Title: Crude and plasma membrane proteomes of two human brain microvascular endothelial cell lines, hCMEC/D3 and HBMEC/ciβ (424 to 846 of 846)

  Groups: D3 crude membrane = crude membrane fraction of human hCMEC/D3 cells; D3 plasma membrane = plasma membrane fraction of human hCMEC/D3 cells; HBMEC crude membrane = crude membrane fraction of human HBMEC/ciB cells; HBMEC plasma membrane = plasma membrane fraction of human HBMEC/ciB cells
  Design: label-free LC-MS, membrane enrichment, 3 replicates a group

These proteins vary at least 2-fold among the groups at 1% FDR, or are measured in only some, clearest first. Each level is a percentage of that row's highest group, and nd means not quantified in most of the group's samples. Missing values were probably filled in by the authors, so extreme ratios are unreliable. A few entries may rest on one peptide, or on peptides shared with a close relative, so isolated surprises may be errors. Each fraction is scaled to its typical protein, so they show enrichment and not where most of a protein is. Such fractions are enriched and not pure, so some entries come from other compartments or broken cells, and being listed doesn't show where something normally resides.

symbol	protein_name	D3 crude membrane	D3 plasma membrane	HBMEC crude membrane	HBMEC plasma membrane
SH3BGRL3	SH3 domain-binding glutamic acid-rich-like protein 3	45	43	97	100
GOLGA2	Golgin subfamily A member 2	89	78	100	29
GNAS	Guanine nucleotide-binding protein G(s) subunit alpha isoforms XLas	50	100	42	86
ERH	Enhancer of rudimentary homolog	100	31	61	27
MYO5A	Unconventional myosin-Va	29	50	75	100
CDK5RAP3	CDK5 regulatory subunit-associated protein 3	100	53	63	25
GNAI3	Guanine nucleotide-binding protein G(i) subunit alpha-3	53	100	31	58
ITGA6	Integrin alpha-6	33	56	60	100
UBTD1	Ubiquitin domain-containing protein 1	30	50	55	100
XRCC5	X-ray repair cross-complementing protein 5	100	70	57	40
GBA1	Lysosomal acid glucosylceramidase	74	100	43	57
OCLN	Occludin	45	100	15	26
TJP1	Tight junction protein 1	46	100	35	63
SPAG1	Sperm-associated antigen 1	69	100	31	44
ATP1B3	Sodium/potassium-transporting ATPase subunit beta-3	50	100	43	85
LACTB	Serine beta-lactamase-like protein LACTB, mitochondrial	99	100	38	42
CAV1	Caveolin-1	40	61	66	100
SLC25A1	Tricarboxylate transport protein, mitochondrial	92	100	46	53
MTHFD2	Bifunctional methylenetetrahydrofolate dehydrogenase/cyclohydrolase, mitochondrial	89	100	36	44
CDC37	Hsp90 co-chaperone Cdc37	43	47	91	100
BST1	ADP-ribosyl cyclase/cyclic ADP-ribose hydrolase 2	53	100	39	69
PLIN2	Perilipin-2	58	17	100	33
IFI35	Interferon-induced 35 kDa protein	23	24	100	32
PALM2AKAP2	PALM2-AKAP2 fusion protein	51	100	31	54
GNA12	Guanine nucleotide-binding protein subunit alpha-12	67	100	16	32
GLS	Glutaminase kidney isoform, mitochondrial	36	40	94	100
PDIA4	Protein disulfide-isomerase A4	100	56	62	40
CALU	Calumenin	100	65	59	39
CD9	CD9 antigen	39	65	65	100
PTMA	Prothymosin alpha	58	36	100	81
RAP2B	Ras-related protein Rap-2b	41	78	55	100
TMED5	Transmembrane emp24 domain-containing protein 5	100	69	60	40
PON2	Serum paraoxonase/arylesterase 2	53	36	100	60
RCN2	Reticulocalbin-2	69	39	100	56
WDFY1	WD repeat and FYVE domain-containing protein 1	76	100	45	66
SYPL1	Synaptophysin-like protein 1	56	100	42	75
PXDN	Peroxidasin homolog	100	68	65	34
SLC16A1	Monocarboxylate transporter 1	40	81	53	100
LETM1	Mitochondrial proton/calcium exchanger protein	35	36	97	100
ABCC1	Multidrug resistance-associated protein 1	42	93	47	100
BET1	BET1 homolog	100	52	69	35
HLA-H	Putative HLA class I histocompatibility antigen, alpha chain H	67	100	45	68
NME3	Nucleoside diphosphate kinase 3	100	64	56	19
CYSTM1	Cysteine-rich and transmembrane domain-containing protein 1	42	71	54	100
ACSL1	Long-chain-fatty-acid--CoA ligase 1	100	99	52	34
GRSF1	G-rich sequence factor 1	35	36	98	100
CPNE8	Copine-8	37	69	47	100
UQCC5	Ubiquinol-cytochrome c reductase complex assembly factor 5	34	18	79	100
MEAK7	MTOR-associated protein MEAK7	70	100	39	53
HSP90AB1	Heat shock protein HSP 90-beta	43	45	93	100
PSMD6	26S proteasome non-ATPase regulatory subunit 6	35	42	84	100
PPIC	Peptidyl-prolyl cis-trans isomerase C	100	72	50	34
HMGB3	High mobility group protein B3	38	36	100	94
CACYBP	Calcyclin-binding protein	21	57	88	100
TALDO1	Transaldolase	57	40	100	99
FLNB	Filamin-B	43	64	65	100
SNTB2	Beta-2-syntrophin	42	87	53	100
TMEM87A	Transmembrane protein 87A	75	100	42	57
SLC38A9	Neutral amino acid transporter 9	74	100	21	23
ARL8B	ADP-ribosylation factor-like protein 8B	71	100	46	60
TUBB6	Tubulin beta-6 chain	46	54	80	100
AGPS	Alkyldihydroxyacetonephosphate synthase, peroxisomal	37	42	100	74
PLXNA2	Plexin-A2	22	40	46	100
CTSL	Procathepsin L	50	41	100	69
PSMD12	26S proteasome non-ATPase regulatory subunit 12	46	40	87	100
HYOU1	Hypoxia up-regulated protein 1	100	60	67	45
SPTBN1	Spectrin beta chain, non-erythrocytic 1	47	91	49	100
UBE4A	Ubiquitin conjugation factor E4 A	100	22	82	45
ACSL3	Fatty acid CoA ligase Acsl3	100	81	62	45
PDCD1LG2	Programmed cell death 1 ligand 2	66	100	22	44
ANXA6	Annexin A6	41	80	46	100
BCAP31	B-cell receptor-associated protein 31	57	43	100	69
CAVIN3	Caveolae-associated protein 3	61	100	32	49
GSTP1	Glutathione S-transferase P	52	44	95	100
BSG	Basigin	57	100	42	89
CTSD	Cathepsin D	100	68	66	45
STX5	Syntaxin-5	100	93	29	30
ANO6	Anoctamin-6	35	71	53	100
HPCAL1	Hippocalcin-like protein 1	74	100	41	55
CYRIB	CYFIP-related Rac1 interactor B	62	100	42	74
DRAM2	DNA damage-regulated autophagy modulator protein 2	65	100	36	48
SLC31A1	High affinity copper uptake protein 1	51	100	30	63
ITGA2	Integrin alpha-2	46	93	53	100
U2AF2	Splicing factor U2AF 65 kDa subunit	100	55	82	29
TPT1	Translationally-controlled tumor protein	40	37	100	83
OSTF1	Osteoclast-stimulating factor 1	38	47	75	100
PRPS1	Ribose-phosphate pyrophosphokinase 1	100	40	54	66
NDUFAF3	NADH dehydrogenase [ubiquinone] 1 alpha subcomplex assembly factor 3	40	53	95	100
GFM2	Ribosome-releasing factor 2, mitochondrial	91	100	42	37
NPTN	Neuroplastin	66	100	43	81
SPECC1L-ADORA2A	SPECC1L-ADORA2A readthrough (NMD candidate)	71	100	19	38
ACTN4	Alpha-actinin-4	41	62	56	100
NOP2	28S rRNA (cytosine(4447)-C(5))-methyltransferase	100	58	43	22
STT3A	Dolichyl-diphosphooligosaccharide--protein glycosyltransferase subunit STT3A	71	44	100	63
RP2	Protein XRP2	43	78	51	100
HIBADH	3-hydroxyisobutyrate dehydrogenase, mitochondrial	99	100	44	46
PLP2	Proteolipid protein 2	52	100	43	91
SLC44A1	Choline transporter-like protein 1	46	100	36	73
TCAF2	TRPM8 channel-associated factor 2	25	27	100	83
HMOX1	Heme oxygenase 1	100	70	65	42
TBCA	Tubulin-specific chaperone A	42	37	95	100
ERP29	Endoplasmic reticulum resident protein 29	100	62	69	45
RCN1	Reticulocalbin-1	74	44	100	68
EPHA2	Ephrin type-A receptor 2	51	100	46	86
NUMB	Protein numb homolog	63	100	37	48
ARF4	ADP-ribosylation factor 4	96	47	100	61
ITGB1	Integrin beta-1	59	100	42	71
GSTO1	Glutathione S-transferase omega-1	53	45	90	100
AGTRAP	Type-1 angiotensin II receptor-associated protein	63	100	34	45
PIEZO1	Piezo-type mechanosensitive ion channel component 1	26	54	50	100
PSMD3	26S proteasome non-ATPase regulatory subunit 3	47	44	83	100
RAB35	Ras-related protein Rab-35	57	100	45	83
ANXA11	Annexin A11	49	67	64	100
PSMD2	26S proteasome non-ATPase regulatory subunit 2	44	43	87	100
H4C1	Histone H4	100	74	95	45
PSMD11	26S proteasome non-ATPase regulatory subunit 11	50	44	98	100
RHOC	Rho-related GTP-binding protein RhoC	41	64	65	100
NPC2	NPC intracellular cholesterol transporter 2	78	37	100	60
SLC29A1	Equilibrative nucleoside transporter 1	43	73	54	100
DNASE1L1	Deoxyribonuclease-1-like 1	26	39	42	100
GLMP	Glycosylated lysosomal membrane protein	70	100	45	58
PLS3	Plastin-3	45	52	90	100
ELOB	Elongin-B	57	43	100	96
CD46	Membrane cofactor protein	74	100	39	42
CD44	CD44 antigen	54	100	46	81
TMEM30A	Cell cycle control protein 50A	64	100	45	70
LMAN2	Vesicular integral-membrane protein VIP36	100	79	65	49
TXNRD2	Thioredoxin reductase 2, mitochondrial	90	100	35	22
SLC1A5	Neutral amino acid transporter B(0)	45	90	58	100
HSPH1	Heat shock protein 105 kDa	43	42	90	100
MPP1	55 kDa erythrocyte membrane protein	50	100	46	80
SPPL2A	Signal peptide peptidase-like 2A	63	100	45	68
CTSS	Cathepsin S	46	45	100	79
CD151	CD151 antigen	54	100	46	92
FMNL3	Formin-like protein 3	20	100	53	78
CKAP4	Cytoskeleton-associated protein 4	73	42	100	57
TMX2	Thioredoxin-related transmembrane protein 2	52	35	100	54
PTPN1	Tyrosine-protein phosphatase non-receptor type 1	100	76	72	46
GNG12	Guanine nucleotide-binding protein G(I)/G(S)/G(O) subunit gamma-12	48	100	43	81
EPHB2	Ephrin type-B receptor 2	42	90	50	100
DNAJC3	DnaJ homolog subfamily C member 3	100	76	64	46
NT5DC3	5'-nucleotidase domain-containing protein 3	87	100	39	49
GOLGA4	Golgin subfamily A member 4	100	100	31	28
RAB8B	Ras-related protein Rab-8B	66	100	45	66
TBL2	Transducin beta-like protein 2	100	59	72	44
PROCR	Endothelial protein C receptor	32	29	91	100
GLRX3	Glutaredoxin-3	53	44	75	100
CDK1	Cyclin-dependent kinase 1	44	58	85	100
SLC33A1	Acetyl-coenzyme A transporter 1	100	76	70	39
LSG1	Large subunit GTPase 1 homolog	79	41	100	47
SLC4A7	Sodium bicarbonate cotransporter 3	57	100	30	63
SLC39A14	Metal cation symporter ZIP14	61	100	41	75
YIPF6	Protein YIPF6	87	100	46	56
PLSCR3	Phospholipid scramblase 3	58	100	42	64
GNA11	Guanine nucleotide-binding protein subunit alpha-11	48	100	51	99
PRNP	Major prion protein	44	100	40	73
CRTAP	Cartilage-associated protein	57	34	100	54
SRI	Sorcin	32	32	69	100
MOSPD2	Motile sperm domain-containing protein 2	100	76	45	28
CEMIP2	Cell surface hyaluronidase CEMIP2	57	100	45	69
ATP1A1	Sodium/potassium-transporting ATPase subunit alpha-1	50	99	49	100
ACSL5	Long-chain-fatty-acid--CoA ligase 5	45	100	31	22
MPDU1	Mannose-P-dolichol utilization defect 1 protein	100	75	69	45
PLAA	Phospholipase A-2-activating protein	60	28	99	100
MATR3	Matrin-3	100	46	41	30
ACTN1	Alpha-actinin-1	67	100	43	67
FN1	Fibronectin	55	100	45	52
DDRGK1	DDRGK domain-containing protein 1	100	63	90	49
KPNA4	Importin subunit alpha-3	56	42	100	95
EEF1G	Elongation factor 1-gamma	56	47	95	100
CYP27A1	Sterol 26-hydroxylase, mitochondrial	95	100	36	45
STIP1	Stress-induced-phosphoprotein 1	48	48	90	100
SDF4	45 kDa calcium-binding protein	29	44	100	97
TMX4	Thioredoxin-related transmembrane protein 4	33	31	100	70
PLPP1	Phospholipid phosphatase 1	45	81	51	100
TEX264	Testis-expressed protein 264	100	69	72	45
CTNNA1	Catenin alpha-1	48	97	52	100
ARVCF	Splicing regulator ARVCF	42	100	36	65
UTRN	Utrophin	49	100	53	99
CCPG1	Cell cycle progression protein 1	100	85	61	37
NDUFA6	NADH dehydrogenase [ubiquinone] 1 alpha subcomplex subunit 6	90	100	51	34
MYO6	Unconventional myosin-VI	43	77	54	100
COLGALT1	Procollagen galactosyltransferase 1	79	47	100	56
EIF2AK2	Interferon-induced, double-stranded RNA-activated protein kinase	53	30	100	66
GNAQ	Guanine nucleotide-binding protein G(q) subunit alpha	50	100	49	95
SRSF1	Serine/arginine-rich splicing factor 1	100	35	88	54
CAPNS1	Calpain small subunit 1	51	47	96	100
FKBP9	Peptidyl-prolyl cis-trans isomerase FKBP9	59	33	100	64
MACF1	Microtubule-actin cross-linking factor 1, isoforms 1/2/3/4/5	66	100	39	63
HNRNPF	Heterogeneous nuclear ribonucleoprotein F	100	44	71	39
NMT1	Glycylpeptide N-tetradecanoyltransferase 1	58	45	92	100
SQSTM1	Sequestosome-1	83	100	47	61
CHP1	Calcineurin B homologous protein 1	45	61	72	100
ALDOA	Fructose-bisphosphate aldolase A	47	59	76	100
TRIM25	E3 ubiquitin/ISG15 ligase TRIM25	56	47	100	97
GSN	Gelsolin	34	64	59	100
VAMP5	Vesicle-associated membrane protein 5	36	62	76	100
APMAP	Adipocyte plasma membrane-associated protein	100	72	62	45
CDC42	Cell division control protein 42 homolog	47	79	66	100
MIF	Macrophage migration inhibitory factor	100	95	48	55
NHERF2	Na(+)/H(+) exchange regulatory cofactor NHE-RF2	49	85	53	100
EIF5	Eukaryotic translation initiation factor 5	54	35	100	84
CTTN	Src substrate cortactin	71	100	36	60
PRDX5	Peroxiredoxin-5, mitochondrial	100	96	51	48
SH3PXD2B	SH3 and PX domain-containing protein 2B	28	43	60	100
GNB4	Guanine nucleotide-binding protein subunit beta-4	47	95	56	100
PTPRA	Receptor-type tyrosine-protein phosphatase alpha	48	100	39	79
GPR89B	Golgi pH regulator B	100	82	46	42
CYP20A1	Cytochrome P450 20A1	100	82	60	42
PGRMC2	Membrane-associated progesterone receptor component 2	100	76	67	50
KHSRP	Far upstream element-binding protein 2	100	48	87	51
SLC39A1	Zinc transporter ZIP1	70	100	45	56
EPB41	Protein 4.1	46	79	47	100
EPB41L3	Band 4.1-like protein 3	54	100	45	90
AP1B1	AP-1 complex subunit beta-1	85	100	43	54
RIPOR1	Rho family-interacting cell polarization regulator 1	36	48	62	100
CTSC	Dipeptidyl peptidase 1	60	48	100	78
NMT2	Glycylpeptide N-tetradecanoyltransferase 2	34	30	98	100
VIM	Vimentin	84	48	100	91
ERO1A	ERO1-like protein alpha	100	63	70	50
FNDC3B	Fibronectin type III domain-containing protein 3B	83	48	100	51
DDAH2	Putative hydrolase DDAH2	44	63	63	100
PI4KA	Phosphatidylinositol 4-kinase alpha	60	100	44	56
EMC2	ER membrane protein complex subunit 2	100	63	92	45
CLPTM1L	Lipid scramblase CLPTM1L	59	48	100	75
LDLR	Low-density lipoprotein receptor	78	100	37	37
PLOD3	Multifunctional procollagen lysine hydroxylase and glycosyltransferase LH3	63	43	100	56
PPIB	Peptidyl-prolyl cis-trans isomerase B	100	72	66	49
TMTC3	Protein O-mannosyl-transferase TMTC3	100	62	83	49
HSDL2	Hydroxysteroid dehydrogenase-like protein 2	88	100	45	42
CALM3	Calmodulin-3	49	100	50	85
TUBB2A	Tubulin beta-2A chain	46	53	80	100
SRP19	Signal recognition particle 19 kDa protein	100	85	25	36
DHCR24	Delta(24)-sterol reductase	100	72	57	39
GOLGB1	Golgin subfamily B member 1	90	100	78	45
QPCTL	Glutaminyl-peptide cyclotransferase-like protein	52	45	100	67
GMPS	GMP synthase [glutamine-hydrolyzing]	50	48	100	99
PSPC1	Paraspeckle component 1	100	40	82	34
MYH9	Myosin-9	93	100	53	49
WDR1	WD repeat-containing protein 1	48	61	80	100
SPRYD7	SPRY domain-containing protein 7	78	100	41	55
YES1	Tyrosine-protein kinase Yes	42	75	59	100
HNRNPC	Heterogeneous nuclear ribonucleoproteins C1/C2	88	36	100	57
STMN1	Stathmin	57	50	96	100
SEC61G	Protein transport protein Sec61 subunit gamma	72	44	100	55
SOAT1	Sterol O-acyltransferase 1	100	75	65	47
JAK1	Tyrosine-protein kinase JAK1	35	44	53	100
RAB12	Ras-related protein Rab-12	48	71	86	100
SWAP70	Switch-associated protein 70	37	66	83	100
OSBPL8	Oxysterol-binding protein-related protein 8	100	73	53	44
NCKAP1	Nck-associated protein 1	48	77	70	100
MOGS	Mannosyl-oligosaccharide glucosidase	100	62	84	46
CD81	CD81 antigen	49	100	54	98
PABPC1	Polyadenylate-binding protein 1	81	43	100	60
SSR1	Translocon-associated protein subunit alpha	100	60	94	50
SUMO2	Small ubiquitin-related modifier 2	82	45	100	79
PRDX4	Peroxiredoxin-4	77	49	100	64
AIDA	Axin interactor, dorsalization-associated protein	65	100	28	47
EFNB1	Ephrin-B1	44	62	75	100
CSRP1	Cysteine and glycine-rich protein 1	45	90	48	100
MLEC	Malectin	100	68	78	48
DHRS7	Dehydrogenase/reductase SDR family member 7	100	89	50	39
PSMD14	26S proteasome non-ATPase regulatory subunit 14	48	51	89	100
AP2B1	AP-2 complex subunit beta	54	100	45	63
POGLUT1	Protein O-glucosyltransferase 1	100	33	90	91
SEC61B	Protein transport protein Sec61 subunit beta	88	50	100	53
SLC26A2	Sulfate transporter	46	78	47	100
TAPBP	Tapasin	100	77	62	47
FNDC3A	Fibronectin type-III domain-containing protein 3A	100	59	84	43
CCNY	Cyclin-Y	65	100	35	96
HSD17B10	3-hydroxyacyl-CoA dehydrogenase type-2	88	100	45	48
APOL2	Apolipoprotein L2	100	61	76	47
DDOST	Dolichyl-diphosphooligosaccharide--protein glycosyltransferase 48 kDa subunit	79	49	100	57
APP	Amyloid-beta precursor protein	50	50	100	84
AK1	Adenylate kinase isoenzyme 1	44	50	75	100
TWSG1	Twisted gastrulation protein homolog 1	100	57	47	38
SCAMP1	Secretory carrier-associated membrane protein 1	76	100	47	78
SRSF7	Serine/arginine-rich splicing factor 7	100	42	67	31
ABRACL	Costars family protein ABRACL	50	34	100	88
ERBIN	Erbin	50	99	50	100
TXNDC12	Thioredoxin domain-containing protein 12	77	48	100	71
HIGD1A	HIG1 domain family member 1A, mitochondrial	46	49	93	100
CLINT1	Clathrin interactor 1	100	74	58	36
MYBBP1A	Myb-binding protein 1A	100	68	58	38
DAB2	Disabled homolog 2	50	100	45	72
GFM1	Elongation factor G, mitochondrial	44	48	92	100
GRPEL1	GrpE protein homolog 1, mitochondrial	48	48	100	100
BCAT2	Branched-chain-amino-acid aminotransferase, mitochondrial	39	44	90	100
SEL1L	Protein sel-1 homolog 1	83	75	100	39
PFDN6	Prefoldin subunit 6	38	50	99	100
PSMD7	26S proteasome non-ATPase regulatory subunit 7	49	40	97	100
CYFIP1	Cytoplasmic FMR1-interacting protein 1	48	77	70	100
USP14	Ubiquitin carboxyl-terminal hydrolase 14	51	50	97	100
SNCA	Alpha-synuclein	100	46	45	39
FARSB	Phenylalanine--tRNA ligase beta subunit	100	88	60	49
DNM2	Dynamin-2	83	100	49	66
ULBP2	UL16-binding protein 2	60	100	35	52
OAS3	2'-5'-oligoadenylate synthase 3	45	47	99	100
TSPAN3	Tetraspanin-3	72	100	45	65
ACADSB	Short/branched chain specific acyl-CoA dehydrogenase, mitochondrial	38	46	94	100
PCYOX1	Prenylcysteine oxidase 1	48	49	100	94
BANF1	Barrier-to-autointegration factor	100	66	81	38
GIPC1	PDZ domain-containing protein GIPC1	78	100	48	70
PSMD13	26S proteasome non-ATPase regulatory subunit 13	48	49	92	100
EPN2	Epsin-2	48	100	49	71
SLC49A4	Solute carrier family 49 member 4	70	100	48	59
CMTM6	CKLF-like MARVEL transmembrane domain-containing protein 6	59	100	49	88
TOMM6	Mitochondrial import receptor subunit TOM6 homolog	44	55	100	98
USO1	General vesicular transport factor p115	100	52	49	41
RRAS2	Ras-related protein R-Ras2	57	100	49	79
TTYH3	Protein tweety homolog 3	70	100	47	67
APRT	Adenine phosphoribosyltransferase	36	41	78	100
MPST	3-mercaptopyruvate sulfurtransferase	100	99	44	43
GORASP2	Golgi reassembly-stacking protein 2	100	49	69	42
FXR1	RNA-binding protein FXR1	81	48	100	60
RMDN3	Regulator of microtubule dynamics protein 3	100	83	74	47
UGDH	UDP-glucose 6-dehydrogenase	100	95	45	38
ANTXR2	Anthrax toxin receptor 2	35	69	54	100
SELENOF	Selenoprotein F	100	70	52	50
MFF	Mitochondrial fission factor	100	78	39	38
ACOX1	Peroxisomal acyl-coenzyme A oxidase 1	47	45	100	71
RBMX	RNA-binding motif protein, X chromosome	65	34	100	57
OSTC	Oligosaccharyltransferase complex subunit OSTC	75	49	100	56
PAPSS2	Bifunctional 3'-phosphoadenosine 5'-phosphosulfate synthase 2	33	50	92	100
GOLPH3	Golgi phosphoprotein 3	97	100	73	42
FDXR	NADPH:adrenodoxin oxidoreductase, mitochondrial	90	100	40	40
RALB	Ras-related protein Ral-B	48	63	54	100
ACTR3	Actin-related protein 3	59	100	49	71
TMEM33	Transmembrane protein 33	100	44	47	35
PLEKHO2	Pleckstrin homology domain-containing family O member 2	87	100	46	76
FAM210B	Protein FAM210B, mitochondrial	73	100	43	47
SFT2D2	Vesicle transport protein SFT2B	50	100	33	71
SLK	STE20-like serine/threonine-protein kinase	36	39	68	100
GNAI1	Guanine nucleotide-binding protein G(i) subunit alpha-1	46	50	48	100
PANX1	Pannexin-1	54	100	44	87
YIPF5	Protein YIPF5	100	91	72	47
TMEM70	Transmembrane protein 70, mitochondrial	44	59	84	100
PPP1R18	Phostensin	60	100	44	66
HACL1	2-hydroxyacyl-CoA lyase 1	92	100	63	49
PITRM1	Presequence protease, mitochondrial	46	55	89	100
DDX21	Nucleolar RNA helicase 2	100	75	61	41
SERPINB9	Serpin B9	43	49	100	90
SH3BGRL	Adapter SH3BGRL	55	45	96	100
SNX9	Sorting nexin-9	46	84	57	100
DIAPH1	Protein diaphanous homolog 1	39	44	65	100
KRTCAP2	Dolichyl-diphosphooligosaccharide--protein glycosyltransferase subunit KCP2	75	46	100	65
ZYX	Zyxin	49	60	75	100
TMEM245	Transmembrane protein 245	100	80	67	47
TMED2	Transmembrane emp24 domain-containing protein 2	100	86	70	36
AXL	Tyrosine-protein kinase receptor UFO	47	69	56	100
CDS2	Phosphatidate cytidylyltransferase 2	88	100	51	39
H3-3A	Histone H3.3	100	57	92	36
H1-2	Histone H1.2	100	77	57	44
DPM3	Dolichol-phosphate mannosyltransferase subunit 3	100	68	65	45
EEF1B2	Elongation factor 1-beta	55	48	99	100
CAVIN2	Caveolae-associated protein 2	47	80	78	100
NT5DC2	5'-nucleotidase domain-containing protein 2	52	45	94	100
CLCN7	H(+)/Cl(-) exchange transporter 7	57	100	48	73
NECAP2	Adaptin ear-binding coat-associated protein 2	64	100	45	62
DDX5	Probable ATP-dependent RNA helicase DDX5	70	43	100	67
PIP4P1	Type 1 phosphatidylinositol 4,5-bisphosphate 4-phosphatase	73	100	40	49
SLC41A3	Solute carrier family 41 member 3	100	70	77	44
MEST	Mesoderm-specific transcript homolog protein	100	52	37	39
NDUFV1	NADH dehydrogenase [ubiquinone] flavoprotein 1, mitochondrial	93	100	48	52
MINPP1	Multiple inositol polyphosphate phosphatase 1	100	68	67	48
VTA1	Vacuolar protein sorting-associated protein VTA1 homolog	47	65	69	100
RAB11FIP1	Rab11 family-interacting protein 1	85	100	38	37
TRAM1	Translocating chain-associated membrane protein 1	100	74	59	44
UBAP2L	Ubiquitin-associated protein 2-like	100	60	63	40
PCYT1A	Choline-phosphate cytidylyltransferase A	50	49	100	98
RABL3	Rab-like protein 3	100	75	61	44
PSMC2	26S proteasome regulatory subunit 7	54	48	80	100
MFSD10	Major facilitator superfamily domain-containing protein 10	62	43	100	64
CAT	Catalase	50	52	100	79
TIMMDC1	Complex I assembly factor TIMMDC1, mitochondrial	44	45	96	100
HNRNPA2B1	Heterogeneous nuclear ribonucleoproteins A2/B1	100	50	78	42
VMA21	Vacuolar ATPase assembly integral membrane protein VMA21	95	57	100	50
SPRYD4	SPRY domain-containing protein 4	79	100	47	56
RAP1A	Ras-related protein Rap-1A	63	100	46	71
CPT1A	Carnitine O-palmitoyltransferase 1, liver isoform	52	48	100	80
WASF2	Actin-binding protein WASF2	48	72	77	100
PPP3R1	Calcineurin subunit B type 1	62	100	45	79
KIAA0319L	Dyslexia-associated protein KIAA0319-like protein	83	100	47	57
ELAVL1	ELAV-like protein 1	100	51	81	46
CFL2	Cofilin-2	82	100	49	65
TMED1	Transmembrane emp24 domain-containing protein 1	100	82	77	47
NCLN	BOS complex subunit NCLN	80	48	100	47
WDR11	WD repeat-containing protein 11	100	90	44	53
IVD	Isovaleryl-CoA dehydrogenase, mitochondrial	82	100	49	58
U2AF1	Splicing factor U2AF 35 kDa subunit	100	55	81	45
EWSR1	RNA-binding protein EWS	100	49	68	45
TMEM14C	Transmembrane protein 14C	56	100	43	69
DNAJC7	DnaJ homolog subfamily C member 7	56	41	86	100
RAB29	Ras-related protein Rab-7L1	98	100	57	41
ACTB	Actin, cytoplasmic 1	48	100	51	70
DCAKD	Dephospho-CoA kinase domain-containing protein	100	43	95	61
ATP13A1	Endoplasmic reticulum transmembrane helix translocase	100	47	85	61
MSMO1	Methylsterol monooxygenase 1	100	77	62	49
FAM162A	Protein FAM162A	49	59	100	89
PLD1	Phospholipase D1	48	53	56	100
TP53	Cellular tumor antigen p53	100	59	58	43
ANXA1	Annexin A1	46	64	66	100
MANBAL	Protein MANBAL	100	53	80	47
NIPSNAP1	Protein NipSnap homolog 1	87	100	46	50
ATIC	Bifunctional purine biosynthesis protein ATIC	86	100	45	61
PFKL	ATP-dependent 6-phosphofructokinase, liver type	47	62	58	100
DSTN	Destrin	45	64	53	100
HDLBP	Vigilin	100	60	74	49
IDH2	Isocitrate dehydrogenase [NADP], mitochondrial	48	56	99	100
NID1	Nidogen-1	45	50	85	100
IPO7	Importin-7	48	65	80	100
PARVA	Alpha-parvin	60	100	46	62
RPL10	Large ribosomal subunit protein uL16	100	50	62	89
SLC39A7	Zinc transporter SLC39A7	100	73	72	49
HLA-E	HLA class I histocompatibility antigen, alpha chain E	45	62	97	100
MTCH1	Mitochondrial carrier homolog 1	49	81	78	100
GOSR1	Golgi SNAP receptor complex member 1	80	100	53	50
SNRPD2	Small nuclear ribonucleoprotein Sm D2	100	50	80	51
RAP1B	Ras-related protein Rap-1b	64	100	50	77
EIF2A	Eukaryotic translation initiation factor 2A	78	49	91	100
PTDSS1	Phosphatidylserine synthase 1	77	49	100	65
DERL2	Derlin-2	100	75	62	48
RAB3B	Ras-related protein Rab-3B	100	66	50	54